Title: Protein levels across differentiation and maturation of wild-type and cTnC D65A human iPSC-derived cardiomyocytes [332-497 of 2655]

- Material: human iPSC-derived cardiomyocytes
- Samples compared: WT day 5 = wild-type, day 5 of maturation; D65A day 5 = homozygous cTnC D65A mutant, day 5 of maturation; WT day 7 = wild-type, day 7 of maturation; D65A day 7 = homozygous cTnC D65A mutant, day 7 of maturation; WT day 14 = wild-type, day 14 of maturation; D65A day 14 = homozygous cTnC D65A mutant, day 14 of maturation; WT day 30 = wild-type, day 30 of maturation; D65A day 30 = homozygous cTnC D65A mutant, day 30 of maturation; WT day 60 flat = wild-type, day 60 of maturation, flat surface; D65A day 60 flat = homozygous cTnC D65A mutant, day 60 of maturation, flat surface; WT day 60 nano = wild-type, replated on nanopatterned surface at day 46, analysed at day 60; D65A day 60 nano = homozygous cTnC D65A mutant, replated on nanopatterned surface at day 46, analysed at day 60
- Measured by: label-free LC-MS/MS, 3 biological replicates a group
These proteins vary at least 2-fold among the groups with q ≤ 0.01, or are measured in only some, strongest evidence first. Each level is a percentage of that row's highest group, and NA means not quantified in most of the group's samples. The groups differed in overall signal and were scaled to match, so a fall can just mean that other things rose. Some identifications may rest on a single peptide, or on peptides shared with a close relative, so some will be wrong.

symbol	protein_id	protein	WT day 5	D65A day 5	WT day 7	D65A day 7	WT day 14	D65A day 14	WT day 30	D65A day 30	WT day 60 flat	D65A day 60 flat	WT day 60 nano	D65A day 60 nano
KIF23	A0A7I2V5Y5	Kinesin-like protein	100	99	51	46	24	12	8	3	NA	11	6	16
HELLS	Q9NRZ9	Lymphoid-specific helicase	100	81	49	30	14	9	3	NA	5	10	2	7
DDX52	Q9Y2R4	Probable ATP-dependent RNA helicase DDX52	96	100	66	76	47	37	10	7	4	14	15	14
HACD1	B0YJ81	Very-long-chain (3R)-3-hydroxyacyl-CoA dehydratase 1	8	2	17	9	27	57	73	49	72	66	100	83
NUBPL	Q8TB37	Iron-sulfur cluster transfer protein NUBPL	6	3	7	5	4	31	49	98	100	69	83	59
SH3BP1	Q9Y3L3	SH3 domain-binding protein 1	79	100	84	86	79	72	2	13	27	9	9	3
SHTN1	A0MZ66	Shootin-1	85	60	95	41	100	56	4	17	NA	7	26	3
NEBL	O76041	Nebulette	7	5	12	14	13	20	79	68	100	40	82	73
ARID3A	Q99856	AT-rich interactive domain-containing protein 3A	44	100	40	45	37	27	18	11	10	3	12	5
CDCA7L	Q96GN5	Cell division cycle-associated 7-like protein	61	45	100	37	8	11	7	8	6	5	5	5
ALDH4A1	P30038	Delta-1-pyrroline-5-carboxylate dehydrogenase, mitochondrial	10	10	13	12	29	43	62	72	100	69	55	67
ACOT13	Q9NPJ3	Acyl-coenzyme A thioesterase 13	11	8	15	14	34	40	41	43	100	85	85	97
MCEE	Q96PE7	Methylmalonyl-CoA epimerase, mitochondrial	7	10	<1	4	22	51	55	28	100	39	56	67
ETFDH	Q16134	Electron transfer flavoprotein-ubiquinone oxidoreductase, mitochondrial	4	4	3	4	12	22	63	42	100	46	43	46
EIF4G2	D3DQV9	Eukaryotic translation initiation factor 4 gamma 2	4	6	5	12	40	60	37	38	100	59	36	89
NUP50	Q9UKX7	Nuclear pore complex protein Nup50	73	100	76	71	28	19	7	11	6	9	9	10
PLCG2	P16885	1-phosphatidylinositol 4,5-bisphosphate phosphodiesterase gamma-2	23	19	100	15	32	16	2	3	2	3	10	<1
RCC2	Q9P258	Protein RCC2	100	71	68	45	30	23	8	8	10	12	8	11
MAPKAPK3	Q16644	MAP kinase-activated protein kinase 3	2	8	NA	10	39	45	61	79	100	89	55	71
NPM3	O75607	Nucleoplasmin-3	100	82	75	60	42	57	7	20	5	17	17	4
UGP2	Q16851	UTP--glucose-1-phosphate uridylyltransferase	17	5	17	14	28	46	91	100	77	50	95	74
KPNA2	P52292	Importin subunit alpha-1	100	64	67	47	20	19	23	18	12	15	20	20
TRIM27	A0A140T9V9	Zinc finger protein RFP	NA	1	NA	NA	14	14	53	52	100	57	47	69
IFI16	Q16666	Gamma-interferon-inducible protein 16	83	66	100	67	46	40	3	6	4	36	10	20
GAMT	Q14353	Guanidinoacetate N-methyltransferase	20	16	30	23	62	56	98	100	65	54	55	70
DENND5B	G3V1S3	DENN domain-containing protein 5B	2	4	10	19	16	19	63	74	87	100	47	74
OXCT1	P55809	Succinyl-CoA:3-ketoacid coenzyme A transferase 1, mitochondrial	7	10	11	9	17	32	45	54	100	55	100	78
DHRS3	O75911	Short-chain dehydrogenase/reductase 3	NA	NA	4	3	16	7	29	19	71	100	21	27
TOPBP1	Q92547	DNA topoisomerase 2-binding protein 1	100	56	70	48	29	21	NA	NA	5	17	3	NA
TECRL	Q5HYJ1	Trans-2,3-enoyl-CoA reductase-like	NA	NA	NA	2	5	6	45	46	100	57	57	39
DYSF	O75923	Dysferlin	12	9	20	29	53	65	100	60	79	38	77	59
FLNB	O75369	Filamin-B	35	38	37	30	100	32	1	4	2	30	24	27
KIAA1217	Q5T5P2	Sickle tail protein homolog	42	100	54	65	24	11	8	7	5	5	24	1
ALDH5A1	P51649	Succinate-semialdehyde dehydrogenase, mitochondrial	5	10	8	13	31	25	39	39	100	34	64	60
EXOSC9	D6RIY6	Exosome complex component RRP45	100	100	89	49	67	5	NA	2	4	2	19	3
MICAL3	Q7RTP6	[F-actin]-monooxygenase MICAL3	9	4	9	13	29	26	55	46	90	100	59	87
SAA2	E9PR14	Serum amyloid A protein	NA	4	NA	5	11	19	91	19	100	31	62	22
CTH	P32929	Cystathionine gamma-lyase	100	69	88	40	60	30	7	10	5	5	13	8
HADHB	P55084	Trifunctional enzyme subunit beta, mitochondrial	11	10	10	12	24	30	58	45	100	46	75	68
CENPH	B3KVZ3	Centromere protein H	100	57	29	45	38	26	11	11	NA	10	10	4
NSD2	O96028	Histone-lysine N-methyltransferase NSD2	55	70	100	57	16	47	6	13	NA	48	3	7
HAUS3	Q68CZ6	HAUS augmin-like complex subunit 3	84	100	69	58	42	20	NA	20	2	24	19	9
TPM2	A7XZE4	Beta tropomyosin isoform	4	7	4	6	13	10	8	9	30	100	19	76
PBLD	P30039	Phenazine biosynthesis-like domain-containing protein	5	4	8	9	12	14	98	88	85	100	97	89
MYH14	Q7Z406	Myosin-14	13	10	14	4	64	33	40	22	46	84	62	100
FTCD	O95954	Formimidoyltransferase-cyclodeaminase	NA	NA	1	5	100	8	7	NA	NA	8	NA	NA
SMC6	Q96SB8	Structural maintenance of chromosomes protein 6	96	100	71	36	12	11	NA	3	4	NA	NA	NA
DDX12P	Q92771	Putative ATP-dependent DNA helicase DDX12	93	100	75	30	31	32	NA	9	11	2	8	7
PRR5-ARHGAP8	B1AHC3	PRR5-ARHGAP8 readthrough	67	51	100	46	96	35	8	9	4	16	21	3
KIF4A	O95239	Chromosome-associated kinesin KIF4A	100	90	87	61	39	27	13	26	<1	15	15	17
ATP5F1B	P06576	ATP synthase F(1) complex subunit beta, mitochondrial	12	10	16	16	33	45	56	57	100	53	87	63
KANK2	Q63ZY3	KN motif and ankyrin repeat domain-containing protein 2	10	22	6	7	3	8	83	20	73	40	57	100
IQGAP1	P46940	Ras GTPase-activating-like protein IQGAP1	100	74	94	78	99	78	7	16	9	69	46	70
COX7A2L	H0YBD2	Cytochrome c oxidase subunit 7A-related protein, mitochondrial	4	7	11	NA	49	54	NA	66	NA	50	53	100
LAMA4	Q16363	Laminin subunit alpha-4	4	2	NA	NA	86	76	100	22	71	17	26	NA
WEE1	P30291	Wee1-like protein kinase	4	3	2	2	3	9	3	25	33	100	8	17
ASNS	P08243	Asparagine synthetase [glutamine-hydrolyzing]	100	52	48	49	64	41	NA	8	NA	35	64	4
MGAT1	P26572	Alpha-1,3-mannosyl-glycoprotein 2-beta-N-acetylglucosaminyltransferase	78	51	100	45	69	77	24	NA	20	50	30	3
STXBP2	Q15833	Syntaxin-binding protein 2	40	25	59	72	100	43	6	2	27	5	12	6
UBR5	O95071	E3 ubiquitin-protein ligase UBR5	63	100	55	59	32	18	13	12	21	2	15	6
SEPTIN6	Q14141	Septin-6	18	7	7	26	48	64	87	100	82	83	89	73
TMEM245	H7C0G1	Transmembrane protein 245	8	6	8	15	58	43	25	39	100	84	57	80
TBCEL	Q5QJ74	Tubulin-specific chaperone cofactor E-like protein	11	14	24	17	16	33	87	98	100	79	61	79
DNMT1	A0A7I2V5F1	DNA (cytosine-5)-methyltransferase	84	100	57	69	23	23	20	20	12	17	12	26
GRWD1	Q9BQ67	Glutamate-rich WD repeat-containing protein 1	81	100	67	64	37	18	11	15	11	8	9	15
DDX21	Q9NR30	Nucleolar RNA helicase 2	80	100	49	66	25	14	23	10	17	7	16	15
YOD1	Q5VVQ6	Ubiquitin thioesterase OTU1	82	49	100	56	45	50	44	8	12	13	7	3
GEMIN4	I3L2C7	Gem-associated protein 4	49	100	61	37	10	38	4	11	5	11	9	6
ARIH2	O95376	E3 ubiquitin-protein ligase ARIH2	36	12	7	26	18	65	100	92	81	35	67	8
PRKACA	P17612	cAMP-dependent protein kinase catalytic subunit alpha	12	9	15	21	28	27	92	100	88	78	94	69
ACSS3	A0A0B4J1R2	Propionate--CoA ligase	85	78	50	69	86	100	6	12	34	23	36	6
PHLDB2	Q86SQ0	Pleckstrin homology-like domain family B member 2	7	4	13	7	19	49	58	62	88	50	100	100
BGN	P21810	Biglycan	4	7	3	5	28	36	26	28	58	100	9	64
ZAP70	P43403	Tyrosine-protein kinase ZAP-70	100	82	41	29	7	10	NA	NA	NA	NA	NA	5
MPPED2	Q15777	Metallophosphoesterase MPPED2	4	10	39	44	15	62	69	100	33	50	41	48
WTAP	Q15007	Pre-mRNA-splicing regulator WTAP	98	100	77	65	30	37	17	12	9	7	12	10
MDN1	Q9NU22	Midasin	100	78	64	51	34	44	15	22	7	21	5	3
TBC1D4	O60343	TBC1 domain family member 4	7	30	12	3	9	51	41	74	82	67	23	100
PRSS35	Q8N3Z0	Inactive serine protease 35	3	19	8	5	1	5	27	12	100	70	13	15
HDHD3	Q9BSH5	Haloacid dehalogenase-like hydrolase domain-containing protein 3	7	10	22	19	100	71	50	49	85	42	70	43
LAMB2	P55268	Laminin subunit beta-2	5	11	8	21	35	41	61	44	100	46	45	41
MDC1	Q14676	Mediator of DNA damage checkpoint protein 1	54	90	53	100	58	11	5	14	5	4	10	12
POLE	Q07864	DNA polymerase epsilon catalytic subunit A	68	100	64	28	14	23	27	8	8	14	9	3
DNTTIP2	Q5QJE6	Deoxynucleotidyltransferase terminal-interacting protein 2	57	100	35	60	16	10	5	10	4	10	7	6
COQ3	Q9NZJ6	Ubiquinone biosynthesis O-methyltransferase, mitochondrial	7	5	4	6	2	26	79	43	100	35	79	75
TOE1	Q96GM8	Target of EGR1 protein 1	100	80	67	50	43	29	11	7	8	10	10	7
ATP6V1G2	O95670	V-type proton ATPase subunit G 2	NA	3	NA	NA	29	30	100	92	NA	34	NA	27
TXNRD2	A0A182DWF2	Thioredoxin-disulfide reductase	8	10	11	17	35	42	78	70	100	72	96	71
SEC23B	Q15437	Protein transport protein Sec23B	97	61	100	42	76	20	5	3	17	6	9	23
ETFA	P13804	Electron transfer flavoprotein subunit alpha, mitochondrial	8	9	9	11	27	33	56	32	100	51	50	45
ZNF217	O75362	Zinc finger protein 217	100	71	96	25	34	9	NA	NA	NA	4	NA	NA
TPM1	P09493	Tropomyosin alpha-1 chain	6	8	12	21	14	18	62	27	100	41	51	59
FLNC	Q14315	Filamin-C	8	10	7	29	30	44	100	35	88	41	54	61
POPDC2	Q9HBU9	Popeye domain-containing protein 2	NA	5	12	6	13	9	76	87	100	87	56	92
ACLY	P53396	ATP-citrate synthase	93	64	100	80	49	44	19	24	11	44	31	42
RAB24	Q969Q5	Ras-related protein Rab-24	16	3	9	12	91	84	25	30	100	61	65	55
IQGAP2	Q13576	Ras GTPase-activating-like protein IQGAP2	31	15	17	6	100	16	NA	3	<1	9	2	3
ATP1A1	P05023	Sodium/potassium-transporting ATPase subunit alpha-1	25	15	32	22	48	58	90	100	87	54	57	56
SUCLG1	P53597	Succinate--CoA ligase [ADP/GDP-forming] subunit alpha, mitochondrial	9	7	13	16	19	38	37	33	100	36	64	51
PACS1	Q6VY07	Phosphofurin acidic cluster sorting protein 1	11	12	16	20	27	64	100	67	70	45	91	90
DMD	P11532	Dystrophin	6	38	11	6	11	31	69	54	91	65	100	74
ECHDC3	Q5W0J6	Enoyl-CoA hydratase domain-containing protein 3, mitochondrial	11	31	7	24	37	83	11	63	100	68	56	64
FABP5	Q01469	Fatty acid-binding protein 5	55	100	33	32	14	13	13	11	16	6	8	8
ME1	P48163	NADP-dependent malic enzyme	11	4	12	7	15	24	83	80	73	55	100	77
TBCK	Q8TEA7	TBC domain-containing protein kinase-like protein	10	6	68	5	38	86	99	100	57	11	26	13
ANK3	Q12955	Ankyrin-3	9	6	15	8	13	27	60	85	99	62	100	99
PDHA1	P08559	Pyruvate dehydrogenase E1 component subunit alpha, somatic form, mitochondrial	11	7	13	12	21	32	46	52	79	42	100	65
AAGAB	Q6PD74	Alpha- and gamma-adaptin-binding protein p34	100	89	75	68	38	27	37	33	5	15	48	33
HSPA14	Q0VDF9	Heat shock 70 kDa protein 14	7	10	6	8	10	16	26	23	86	92	83	100
PIEZO1	Q92508	Piezo-type mechanosensitive ion channel component 1	12	4	21	20	61	92	100	29	92	50	81	39
IMPA2	O14732	Inositol monophosphatase 2	52	45	100	40	50	29	8	8	12	3	21	3
ECHDC2	F5GWU3	Enoyl-CoA hydratase domain-containing protein 2, mitochondrial	4	3	7	5	16	27	21	61	100	36	35	30
LIG1	F5GZ28	DNA ligase	100	68	92	40	36	36	18	16	20	10	13	9
LRRC17	C9JT74	Leucine-rich repeat-containing protein 17	5	NA	NA	7	<1	9	3	16	35	100	10	17
GJA1	P17302	Gap junction alpha-1 protein	100	56	78	15	27	18	4	4	11	17	17	42
COL1A1	P02452	Collagen alpha-1(I) chain	4	5	6	14	22	13	8	17	12	100	12	44
TLE1	Q04724	Transducin-like enhancer protein 1	98	100	37	25	60	22	NA	NA	3	3	NA	5
SMPX	Q9UHP9	Small muscular protein	1	NA	1	26	12	28	65	36	100	14	42	44
MCM2	P49736	DNA replication licensing factor MCM2	100	84	62	50	27	22	20	15	27	17	14	13
SKP2	A0A7I2YQC7	S-phase kinase-associated protein 2	100	98	31	53	14	1	7	4	NA	5	NA	NA
SF3B3	Q15393	Splicing factor 3B subunit 3	5	5	12	16	17	23	95	52	100	35	76	43
RFX8	Q6ZV50	DNA-binding protein RFX8	1	6	4	9	31	95	21	100	18	50	60	21
MSH2	P43246	DNA mismatch repair protein Msh2	100	61	59	56	48	46	13	16	21	15	10	10
FAHD1	Q6P587	Oxaloacetate tautomerase FAHD1, mitochondrial	13	12	18	16	35	46	92	78	100	50	90	79
DTWD1	Q8N5C7	tRNA-uridine aminocarboxypropyltransferase 1	95	100	42	36	16	6	5	8	5	2	6	5
TRAPPC10	P48553	Trafficking protein particle complex subunit 10	NA	NA	5	4	NA	24	46	56	100	33	61	89
ASB2	Q96Q27	Ankyrin repeat and SOCS box protein 2	NA	NA	11	22	NA	NA	100	<1	2	NA	37	NA
ATPAF2	Q8N5M1	ATP synthase mitochondrial F1 complex assembly factor 2	24	8	20	27	38	83	65	53	100	81	70	94
FECH	P22830	Ferrochelatase, mitochondrial	10	16	15	21	26	45	51	46	100	67	60	66
ACTA1	P68133	Actin, alpha skeletal muscle	4	6	11	28	32	24	99	32	100	29	36	42
SRP19	A0A087WYR0	Signal recognition particle 19 kDa protein	4	6	5	16	29	51	78	53	100	92	47	68
MDH1	A0A5K1VW95	Malate dehydrogenase	12	13	12	16	22	29	95	92	100	69	62	98
ALDH1L2	A0A494C1M4	10-formyltetrahydrofolate dehydrogenase	3	NA	3	NA	7	7	1	2	6	100	10	60
TONSL	Q96HA7	Tonsoku-like protein	100	88	77	48	32	27	4	10	12	14	5	10
CCN2	P29279	CCN family member 2	16	10	2	8	43	22	42	51	39	100	53	88
ARID2	Q68CP9	AT-rich interactive domain-containing protein 2	20	100	9	15	13	10	1	5	6	9	NA	2
PPP1R3A	Q16821	Protein phosphatase 1 regulatory subunit 3A	6	NA	3	NA	NA	22	38	43	100	32	99	81
PON2	A0A0J9YXF2	Paraoxonase	14	15	29	22	69	58	69	84	56	99	85	100
SYNPO2L	Q9H987	Synaptopodin 2-like protein	2	2	6	12	5	29	100	17	73	4	36	70
BCAT2	O15382	Branched-chain-amino-acid aminotransferase, mitochondrial	9	8	14	11	25	41	62	81	75	49	94	100
CTSV	O60911	Cathepsin L2	100	41	32	10	4	3	6	4	NA	11	9	13
PRKAR2B	P31323	cAMP-dependent protein kinase type II-beta regulatory subunit	12	10	6	7	24	35	100	61	92	52	67	72
ADISSP	Q9GZN8	Adipose-secreted signaling protein	89	100	42	47	23	17	7	6	11	8	11	14
TLE3	H0YKT5	Transducin-like enhancer protein 3	55	49	100	29	5	10	10	2	1	NA	5	1
STBD1	O95210	Starch-binding domain-containing protein 1	10	12	3	11	41	39	70	43	100	42	47	49
FANCI	Q9NVI1	Fanconi anemia group I protein	100	94	62	39	22	15	4	3	7	19	6	5
ITGA11	Q9UKX5	Integrin alpha-11	3	1	7	1	NA	NA	NA	NA	11	84	19	100
ACOT9	Q9Y305	Acyl-coenzyme A thioesterase 9, mitochondrial	10	7	17	11	27	24	36	36	100	37	57	55
G6PD	P11413	Glucose-6-phosphate 1-dehydrogenase	100	86	78	76	56	28	10	16	9	22	44	35
ZNF207	O43670	BUB3-interacting and GLEBS motif-containing protein ZNF207	30	100	36	59	23	18	2	20	16	17	<1	10
BCAS3	Q9H6U6	BCAS3 microtubule associated cell migration factor	7	11	14	17	25	53	37	47	57	60	100	65
SRR	Q9GZT4	Serine racemase	4	11	18	17	18	29	73	100	67	82	44	61
METTL16	Q86W50	RNA N(6)-adenosine-methyltransferase METTL16	85	54	100	57	34	26	13	16	6	4	28	8
NQO2	P16083	Ribosyldihydronicotinamide dehydrogenase [quinone]	66	100	36	54	18	16	11	18	4	19	NA	16
COL8A1	P27658	Collagen alpha-1(VIII) chain	4	NA	NA	NA	NA	NA	NA	NA	14	72	NA	100
CD44	H0YCV9	CD44 antigen	6	3	5	NA	16	19	16	39	56	51	100	91
ESRP1	Q6NXG1	Epithelial splicing regulatory protein 1	71	36	100	36	59	20	3	3	6	7	3	7
MCAM	P43121	Cell surface glycoprotein MUC18	6	5	8	5	13	11	48	21	53	73	100	92
SMARCD2	Q92925	SWI/SNF-related matrix-associated actin-dependent regulator of chromatin subfamily D member 2	46	100	60	57	33	24	3	6	6	28	19	9
ADSS1	Q8N142	Adenylosuccinate synthetase isozyme 1	8	8	18	14	38	80	74	100	90	41	44	49
EPS8L2	A0A3B3ISQ4	Epidermal growth factor receptor kinase substrate 8-like protein 2	10	7	40	5	100	41	11	3	8	<1	20	3
ZC3HAV1	Q7Z2W4	Zinc finger CCCH-type antiviral protein 1	100	89	44	66	34	25	16	15	13	12	24	12
DLAT	A0A7P0TBE2	Dihydrolipoyllysine-residue acetyltransferase component of pyruvate dehydrogenase complex, mitochondrial	19	14	22	26	65	88	70	53	100	51	68	54
FAIM	Q9NVQ4	Fas apoptotic inhibitory molecule 1	100	88	43	44	38	15	NA	12	NA	8	NA	3
AP1M2	Q9Y6Q5	AP-1 complex subunit mu-2	87	57	100	39	67	42	NA	7	NA	4	14	NA
GSTK1	Q9Y2Q3	Glutathione S-transferase kappa 1	9	14	26	16	39	72	49	100	65	51	93	90